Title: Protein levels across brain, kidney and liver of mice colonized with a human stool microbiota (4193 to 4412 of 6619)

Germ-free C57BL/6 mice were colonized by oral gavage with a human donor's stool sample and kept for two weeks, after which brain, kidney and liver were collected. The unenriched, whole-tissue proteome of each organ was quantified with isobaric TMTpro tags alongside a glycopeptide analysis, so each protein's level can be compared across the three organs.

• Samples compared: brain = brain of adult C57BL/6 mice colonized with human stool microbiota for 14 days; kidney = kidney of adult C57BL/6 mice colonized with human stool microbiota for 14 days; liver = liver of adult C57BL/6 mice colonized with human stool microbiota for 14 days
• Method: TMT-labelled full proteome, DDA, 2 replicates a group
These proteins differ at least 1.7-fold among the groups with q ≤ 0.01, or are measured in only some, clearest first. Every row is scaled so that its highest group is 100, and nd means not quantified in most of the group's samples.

• Tyms, Thymidylate synthase | brain = 42, kidney = 100, liver = 72
• Kgd4, Alpha-ketoglutarate dehydrogenase component 4 | brain = 65, kidney = 100, liver = 42
• Zyg11b, Protein zyg-11 homolog B | brain = 100, kidney = 43, liver = 43
• Map2k7, Dual specificity mitogen-activated protein kinase kinase 7 | brain = 100, kidney = 42, liver = 48
• Furin, Furin | brain = 42, kidney = 100, liver = 90
• Baiap2l2, BAR/IMD domain-containing adapter protein 2-like 2 | brain = 54, kidney = 100, liver = 42
• Baz1a, Bromodomain adjacent to zinc finger domain protein 1A | brain = 43, kidney = 100, liver = 93
• Chrac1, Chromatin accessibility complex protein 1 | brain = 42, kidney = 100, liver = 72
• Nts, Neurotensin/neuromedin N | brain = 100, kidney = 42, liver = 52
• Dpp7, Dipeptidyl peptidase 2 | brain = 43, kidney = 93, liver = 100
• Rbl1, Retinoblastoma-like protein 1 | brain = 100, kidney = 44, liver = 43
• Fbl, rRNA 2'-O-methyltransferase fibrillarin | brain = 42, kidney = 65, liver = 100
• Cetn2, Centrin-2 | brain = 100, kidney = 58, liver = 42
• Pa2g4, Proliferation-associated protein 2G4 | brain = 42, kidney = 54, liver = 100
• Abca13, ATP-binding cassette sub-family A member 13 | brain = 48, kidney = 100, liver = 43
• Rhbdd2, Rhomboid domain-containing protein 2 | brain = 100, kidney = 57, liver = 41
• Lgals8, Galectin-8 | brain = 40, kidney = 47, liver = 100
• Txndc15, Thioredoxin domain-containing protein 15 | brain = 42, kidney = 48, liver = 100
• Tradd, Tumor necrosis factor receptor type 1-associated DEATH domain protein | brain = 38, kidney = 73, liver = 100
• Snx16, Sorting nexin-16 | brain = 100, kidney = 46, liver = 43
• Rheb, GTP-binding protein Rheb | brain = 100, kidney = 53, liver = 42
• Mmaa, Methylmalonic aciduria type A homolog, mitochondrial | brain = 43, kidney = 86, liver = 100
• Prss2, Anionic trypsin-2 | brain = 29, kidney = 24, liver = 100
• Mrps24, Small ribosomal subunit protein uS3m | brain = 43, kidney = 100, liver = 86
• Map4k4, Mitogen-activated protein kinase kinase kinase kinase 4 | brain = 100, kidney = 49, liver = 43
• Ppp1r16a, Protein phosphatase 1 regulatory subunit 16A | brain = 100, kidney = 43, liver = 48
• Vash1, Tubulinyl-Tyr carboxypeptidase 1 | brain = 100, kidney = 38, liver = 98
• Kcnq1, Potassium voltage-gated channel subfamily KQT member 1 | brain = 43, kidney = 100, liver = 88
• Spp1, Osteopontin | brain = 43, kidney = 100, liver = 48
• Wdr89, WD repeat-containing protein 89 | brain = 39, kidney = 59, liver = 100
• Igf1r, Insulin-like growth factor 1 receptor | brain = 80, kidney = 100, liver = 42
• Ube2e3, Ubiquitin-conjugating enzyme E2 E3 | brain = 100, kidney = 43, liver = 47
• Lhfpl6, LHFPL tetraspan subfamily member 6 protein | brain = 100, kidney = 46, liver = 41
• Hsd17b12, Very-long-chain 3-oxoacyl-CoA reductase | brain = 43, kidney = 47, liver = 100
• Wdr35, WD repeat-containing protein 35 | brain = 100, kidney = 96, liver = 43
• Mal2, Protein MAL2 | brain = 100, kidney = 45, liver = 39
• Pld2, Phospholipase D2 | brain = 100, kidney = 53, liver = 42
• Fat3, Protocadherin Fat 3 | brain = 100, kidney = 43, liver = 43
• Ripor2, Rho family-interacting cell polarization regulator 2 | brain = 100, kidney = 43, liver = 51
• Myd88, Myeloid differentiation primary response protein MyD88 | brain = 43, kidney = 81, liver = 100
• Sema6a, Semaphorin-6A | brain = 100, kidney = 46, liver = 43
• Fa2h, Fatty acid 2-hydroxylase | brain = 100, kidney = 59, liver = 39
• Zmym3, Zinc finger MYM-type protein 3 | brain = 100, kidney = 34, liver = 42
• Mturn, Maturin | brain = 99, kidney = 100, liver = 43
• Hacd3, Very-long-chain (3R)-3-hydroxyacyl-CoA dehydratase 3 | brain = 81, kidney = 43, liver = 100
• Fundc2, FUN14 domain-containing protein 2 | brain = 66, kidney = 100, liver = 42
• Nherf2, Na(+)/H(+) exchange regulatory cofactor NHE-RF2 | brain = 43, kidney = 100, liver = 46
• Rrm2b, Ribonucleoside-diphosphate reductase subunit M2 B | brain = 95, kidney = 100, liver = 43
• Xrcc5, X-ray repair cross-complementing protein 5 | brain = 43, kidney = 89, liver = 100
• Pdhb, Pyruvate dehydrogenase E1 component subunit beta, mitochondrial | brain = 100, kidney = 95, liver = 43
• Phlpp1, PH domain leucine-rich repeat-containing protein phosphatase 1 | brain = 100, kidney = 43, liver = 51
• Rab39a, Ras-related protein Rab-39A | brain = 100, kidney = 43, liver = 79
• Haus1, HAUS augmin-like complex subunit 1 | brain = 55, kidney = 32, liver = 100
• Hps5, BLOC-2 complex member HPS5 | brain = 42, kidney = 100, liver = 67
• Ociad2, OCIA domain-containing protein 2 | brain = 100, kidney = 40, liver = 87
• Timm21, Mitochondrial import inner membrane translocase subunit Tim21 | brain = 43, kidney = 98, liver = 100
• Bckdhb, 2-oxoisovalerate dehydrogenase subunit beta, mitochondrial | brain = 34, kidney = 62, liver = 100
• Tbxa2r, Thromboxane A2 receptor | brain = 100, kidney = 82, liver = 33
• Itprid2, Protein ITPRID2 | brain = 42, kidney = 100, liver = 75
• Ptgr3, Prostaglandin reductase-3 | brain = 41, kidney = 95, liver = 100
• Gas6, Growth arrest-specific protein 6 | brain = 76, kidney = 100, liver = 43
• Glg1, Golgi apparatus protein 1 | brain = 61, kidney = 100, liver = 41
• Gm11437, Uncharacterized protein C17orf78 homolog | brain = 43, kidney = 44, liver = 100
• Fbln5, Fibulin-5 | brain = 43, kidney = 100, liver = 42
• Ephx4, Epoxide hydrolase 4 | brain = 100, kidney = 47, liver = 43
• Neo1, Neogenin | brain = 100, kidney = 41, liver = 45
• Gab2, GRB2-associated-binding protein 2 | brain = 100, kidney = 63, liver = 36
• Ntmt1, N-terminal Xaa-Pro-Lys N-methyltransferase 1 | brain = 100, kidney = 41, liver = 41
• Zcchc14, Zinc finger CCHC domain-containing protein 14 | brain = 100, kidney = 51, liver = 41
• Sobp, Sine oculis-binding protein homolog | brain = 100, kidney = 45, liver = 43
• Upp2, Uridine phosphorylase 2 | brain = 35, kidney = 62, liver = 100
• Cdc37, Hsp90 co-chaperone Cdc37 | brain = 100, kidney = 43, liver = 51
• Rxra, Retinoic acid receptor RXR-alpha | brain = 43, kidney = 73, liver = 100
• Cdr2l, Cerebellar degeneration-related protein 2-like | brain = 100, kidney = 38, liver = 41
• Shh, Sonic hedgehog protein | brain = 100, kidney = 43, liver = 57
• Nfat5, Nuclear factor of activated T-cells 5 | brain = 100, kidney = 71, liver = 43
• Daglb, Diacylglycerol lipase-beta | brain = 100, kidney = 43, liver = 68
• Sanbr, SANT and BTB domain regulator of class switch recombination | brain = 100, kidney = 42, liver = 47
• Abitram, Protein Abitram | brain = 41, kidney = 84, liver = 100
• Strn, Striatin | brain = 100, kidney = 48, liver = 43
• Grip2, Glutamate receptor-interacting protein 2 | brain = 100, kidney = 42, liver = 41
• Tmem106a, Transmembrane protein 106A | brain = 43, kidney = 82, liver = 100
• Nyap1, Neuronal tyrosine-phosphorylated phosphoinositide-3-kinase adapter 1 | brain = 100, kidney = 48, liver = 42
• Hk3, Hexokinase-3 | brain = 59, kidney = 43, liver = 100
• Uap1, UDP-N-acetylhexosamine pyrophosphorylase | brain = 43, kidney = 100, liver = 87
• Napa, Alpha-soluble NSF attachment protein | brain = 100, kidney = 43, liver = 47
• Tenm2, Teneurin-2 | brain = 100, kidney = 43, liver = 43
• Q8K039, Uncharacterized protein KIAA1143 homolog | brain = 100, kidney = 49, liver = 43
• Ptbp1, Polypyrimidine tract-binding protein 1 | brain = 42, kidney = 93, liver = 100
• Umps, Uridine 5'-monophosphate synthase | brain = 43, kidney = 63, liver = 100
• Ttpal, Alpha-tocopherol transfer protein-like | brain = 100, kidney = 43, liver = 54
• Inpp5j, Phosphatidylinositol 4,5-bisphosphate 5-phosphatase A | brain = 100, kidney = 43, liver = 44
• Tmem63b, Mechanosensitive cation channel TMEM63B | brain = 100, kidney = 43, liver = 45
• Prpsap2, Phosphoribosyl pyrophosphate synthase-associated protein 2 | brain = 100, kidney = 45, liver = 43
• Ankrd50, Ankyrin repeat domain 50 | brain = 100, kidney = 44, liver = 43
• Slc4a7, Sodium bicarbonate cotransporter 3 | brain = 100, kidney = 58, liver = 40
• Me2, NAD-dependent malic enzyme, mitochondrial | brain = 100, kidney = 44, liver = 43
• Rabgap1, Rab GTPase-activating protein 1 | brain = 100, kidney = 61, liver = 43
• Dhrs11, Dehydrogenase/reductase SDR family member 11 | brain = 43, kidney = 74, liver = 100
• Abcb10, ATP-binding cassette sub-family B member 10, mitochondrial | brain = 43, kidney = 82, liver = 100
• Abcc9, ATP-binding cassette sub-family C member 9 | brain = 43, kidney = 51, liver = 100
• Plxnb1, Plexin-B1 | brain = 100, kidney = 43, liver = 45
• Fras1, Extracellular matrix organizing protein FRAS1 | brain = 43, kidney = 100, liver = 45
• Nr4a3, Nuclear receptor subfamily 4 group A member 3 | brain = 72, kidney = 41, liver = 100
• Limd1, LIM domain-containing protein 1 | brain = 43, kidney = 100, liver = 79
• Sh3bgrl2, SH3 domain-binding glutamic acid-rich-like protein 2 | brain = 100, kidney = 48, liver = 43
• Tmed2, Transmembrane emp24 domain-containing protein 2 | brain = 43, kidney = 84, liver = 100
• Qpct, Glutaminyl-peptide cyclotransferase | brain = 100, kidney = 52, liver = 38
• Slc45a4, Solute carrier family 45 member 4 | brain = 100, kidney = 70, liver = 42
• Cast, Calpastatin | brain = 43, kidney = 81, liver = 100
• Memo1, Protein MEMO1 | brain = 43, kidney = 73, liver = 100
• Lrpprc, Leucine-rich PPR motif-containing protein, mitochondrial | brain = 43, kidney = 100, liver = 88
• Stat6, Signal transducer and transcription activator 6 | brain = 43, kidney = 94, liver = 100
• Adprh, ADP-ribosylhydrolase ARH1 | brain = 100, kidney = 56, liver = 43
• Cdk2, Cyclin-dependent kinase 2 | brain = 43, kidney = 81, liver = 100
• Dock11, Dedicator of cytokinesis protein 11 | brain = 100, kidney = 45, liver = 43
• Gpr180, Integral membrane protein GPR180 | brain = 43, kidney = 64, liver = 100
• Shc1, SHC-transforming protein 1 | brain = 43, kidney = 74, liver = 100
• Pak1ip1, p21-activated protein kinase-interacting protein 1 | brain = 43, kidney = 100, liver = 75
• Ankfn1, Ankyrin-repeat and fibronectin type III domain-containing 1 | brain = 100, kidney = 38, liver = 39
• Afap1l2, Actin filament-associated protein 1-like 2 | brain = 57, kidney = 100, liver = 43
• Hnrnpr, Heterogeneous nuclear ribonucleoprotein R | brain = 100, kidney = 53, liver = 43
• Srp68, Signal recognition particle subunit SRP68 | brain = 43, kidney = 64, liver = 100
• Zmat4, Zinc finger matrin-type protein 4 | brain = 100, kidney = 46, liver = 35
• Gpr162, Probable G-protein coupled receptor 162 | brain = 100, kidney = 43, liver = 48
• Galc, Galactocerebrosidase | brain = 36, kidney = 100, liver = 44
• Pdha1, Pyruvate dehydrogenase E1 component subunit alpha, somatic form, mitochondrial | brain = 100, kidney = 96, liver = 44
• Pex16, Peroxisomal membrane protein PEX16 | brain = 43, kidney = 75, liver = 100
• Hbb-y, Hemoglobin subunit epsilon-Y2 | brain = 39, kidney = 100, liver = 88
• Hbegf, Proheparin-binding EGF-like growth factor | brain = 100, kidney = 63, liver = 42
• Ston1, Stonin-1 | brain = 43, kidney = 100, liver = 85
• Dip2a, Disco-interacting protein 2 homolog A | brain = 100, kidney = 44, liver = 45
• Srp72, Signal recognition particle subunit SRP72 | brain = 43, kidney = 67, liver = 100
• Psme4, Proteasome activator complex subunit 4 | brain = 44, kidney = 100, liver = 96
• Krt20, Keratin, type I cytoskeletal 20 | brain = 42, kidney = 100, liver = 59
• Dusp10, Dual specificity protein phosphatase 10 | brain = 100, kidney = 55, liver = 43
• Dync1h1, Cytoplasmic dynein 1 heavy chain 1 | brain = 100, kidney = 59, liver = 43
• Pdlim5, PDZ and LIM domain protein 5 | brain = 44, kidney = 93, liver = 100
• Sult1e1, Sulfotransferase 1E1 | brain = 34, kidney = 44, liver = 100
• Bri3bp, BRI3-binding protein | brain = 100, kidney = 43, liver = 62
• Tbc1d30, TBC1 domain family member 30 | brain = 100, kidney = 38, liver = 47
• Igkv5-39, Immunoglobulin kappa variable 5-39 | brain = 29, kidney = 100, liver = 84
• R3hdm2, R3H domain-containing protein 2 | brain = 100, kidney = 43, liver = 60
• Prkacb, cAMP-dependent protein kinase catalytic subunit beta | brain = 100, kidney = 44, liver = 45
• Ighg2b, Immunoglobulin heavy constant gamma 2B | brain = 43, kidney = 100, liver = 88
• C4bpa, C4b-binding protein | brain = 38, kidney = 90, liver = 100
• Gpx6, Glutathione peroxidase 6 | brain = 39, kidney = 100, liver = 43
• Nbeal2, Neurobeachin-like protein 2 | brain = 43, kidney = 100, liver = 78
• Anxa11, Annexin A11 | brain = 43, kidney = 100, liver = 75
• Acaca, Acetyl-CoA carboxylase 1 | brain = 39, kidney = 63, liver = 100
• Anks6, Ankyrin repeat and SAM domain-containing protein 6 | brain = 43, kidney = 100, liver = 53
• Pard3b, Partitioning defective 3 homolog B | brain = 43, kidney = 100, liver = 77
• Rpl5, Large ribosomal subunit protein uL18 | brain = 43, kidney = 63, liver = 100
• Rpl22l1, Ribosomal protein eL22-like 1 | brain = 57, kidney = 41, liver = 100
• Arl2, ADP-ribosylation factor-like protein 2 | brain = 100, kidney = 83, liver = 43
• Ubxn4, UBX domain-containing protein 4 | brain = 43, kidney = 62, liver = 100
• Stxbp2, Syntaxin-binding protein 2 | brain = 46, kidney = 100, liver = 44
• Inpp5b, Type II inositol 1,4,5-trisphosphate 5-phosphatase | brain = 43, kidney = 100, liver = 56
• Srp9, Signal recognition particle 9 kDa protein | brain = 43, kidney = 71, liver = 100
• Ccdc85a, Coiled-coil domain-containing protein 85A | brain = 100, kidney = 44, liver = 46
• Aldh1a2, Retinal dehydrogenase 2 | brain = 100, kidney = 63, liver = 41
• Optn, Optineurin | brain = 49, kidney = 44, liver = 100
• Aprt, Adenine phosphoribosyltransferase | brain = 44, kidney = 96, liver = 100
• Tmem9b, Transmembrane protein 9B | brain = 100, kidney = 97, liver = 44
• Vps37d, Vacuolar protein sorting-associated protein 37D | brain = 100, kidney = 42, liver = 62
• Aars1, Alanine--tRNA ligase, cytoplasmic | brain = 68, kidney = 43, liver = 100
• Ahr, Aryl hydrocarbon receptor | brain = 47, kidney = 44, liver = 100
• Mtmr1, Phosphatidylinositol-3-phosphate phosphatase MTMR1 | brain = 100, kidney = 43, liver = 45
• Mb, Myoglobin | brain = 85, kidney = 36, liver = 100
• Crbn, Protein cereblon | brain = 100, kidney = 47, liver = 44
• Abhd4, (Lyso)-N-acylphosphatidylethanolamine lipase | brain = 100, kidney = 42, liver = 50
• Znrf2, E3 ubiquitin-protein ligase ZNRF2 | brain = 43, kidney = 100, liver = 85
• Cul9, Cullin-9 | brain = 100, kidney = 47, liver = 44
• Rps17, Small ribosomal subunit protein eS17 | brain = 42, kidney = 56, liver = 100
• Ct55, Cancer/testis antigen 55 | brain = 41, kidney = 100, liver = 49
• P4htm, Transmembrane prolyl 4-hydroxylase | brain = 100, kidney = 29, liver = 43
• Unc5b, Netrin receptor UNC5B | brain = 100, kidney = 47, liver = 40
• Stard13, StAR-related lipid transfer protein 13 | brain = 44, kidney = 50, liver = 100
• Mrps33, Small ribosomal subunit protein mS33 | brain = 44, kidney = 100, liver = 91
• Arf3, ADP-ribosylation factor 3 | brain = 100, kidney = 56, liver = 43
• Prps2, Ribose-phosphate pyrophosphokinase 2 | brain = 62, kidney = 100, liver = 43
• COA4, Cytochrome c oxidase assembly factor 4 homolog, mitochondrial | brain = 41, kidney = 100, liver = 63
• Klhl25, Kelch-like protein 25 | brain = 40, kidney = 44, liver = 100
• Unc5d, Netrin receptor UNC5D | brain = 100, kidney = 43, liver = 70
• Ngrn, Neugrin | brain = 43, kidney = 100, liver = 91
• Lbp, Lipopolysaccharide-binding protein | brain = 44, kidney = 83, liver = 100
• Map3k10, Mitogen-activated protein kinase kinase kinase 10 | brain = 100, kidney = 44, liver = 50
• Lrrc49, Leucine-rich repeat-containing protein 49 | brain = 100, kidney = 35, liver = 68
• Gpld1, Phosphatidylinositol-glycan-specific phospholipase D | brain = 42, kidney = 59, liver = 100
• Srp19, Signal recognition particle 19 kDa protein | brain = 43, kidney = 65, liver = 100
• Nudt12, NAD-capped RNA hydrolase NUDT12 | brain = 44, kidney = 100, liver = 91
• Znf536, Zinc finger protein 536 | brain = 100, kidney = 44, liver = 94
• Slain1, SLAIN motif-containing protein 1 | brain = 100, kidney = 42, liver = 43
• Isoc1, Isochorismatase domain-containing protein 1 | brain = 43, kidney = 73, liver = 100
• Smtn, Smoothelin | brain = 47, kidney = 100, liver = 44
• Tcf4, Transcription factor 4 | brain = 100, kidney = 43, liver = 53
• Rap2c, Ras-related protein Rap-2c | brain = 100, kidney = 44, liver = 53
• Slc30a7, Zinc transporter 7 | brain = 44, kidney = 84, liver = 100
• Pfkl, ATP-dependent 6-phosphofructokinase, liver type | brain = 100, kidney = 44, liver = 47
• Ergic3, Endoplasmic reticulum-Golgi intermediate compartment protein 3 | brain = 43, kidney = 71, liver = 100
• Gimap6, GTPase IMAP family member 6 | brain = 41, kidney = 50, liver = 100
• Ppm1k, Protein phosphatase Mn(2+)-dependent 1K | brain = 49, kidney = 44, liver = 100
• L2hgdh, L-2-hydroxyglutarate dehydrogenase, mitochondrial | brain = 44, kidney = 100, liver = 79
• Pank3, Pantothenate kinase 3 | brain = 44, kidney = 79, liver = 100
• Aamdc, Mth938 domain-containing protein | brain = 100, kidney = 66, liver = 43
• Ifi211, Interferon-activable protein 211 | brain = 38, kidney = 100, liver = 83
• Apoa4, Apolipoprotein A-IV | brain = 36, kidney = 100, liver = 69
• Spast, Spastin | brain = 100, kidney = 44, liver = 80
• Acot11, Acyl-coenzyme A thioesterase 11 | brain = 100, kidney = 76, liver = 44
• Swt1, Transcriptional protein SWT1 | brain = 33, kidney = 52, liver = 100
• Mark3, MAP/microtubule affinity-regulating kinase 3 | brain = 100, kidney = 44, liver = 47
• Dync1li1, Cytoplasmic dynein 1 light intermediate chain 1 | brain = 100, kidney = 68, liver = 43
• Clec1b, C-type lectin domain family 1 member B | brain = 42, kidney = 63, liver = 100
• Mogat2, 2-acylglycerol O-acyltransferase 2 | brain = 40, kidney = 100, liver = 76
• Mcl1, Induced myeloid leukemia cell differentiation protein Mcl-1 homolog | brain = 44, kidney = 76, liver = 100
• Patj, InaD-like protein | brain = 44, kidney = 100, liver = 54
• Ogt, UDP-N-acetylglucosamine--peptide N-acetylglucosaminyltransferase 110 kDa subunit | brain = 100, kidney = 44, liver = 48
• Serhl, Serine hydrolase-like protein | brain = 43, kidney = 100, liver = 66
• Myof, Myoferlin | brain = 44, kidney = 100, liver = 45
• Slc35a1, CMP-sialic acid transporter | brain = 44, kidney = 100, liver = 81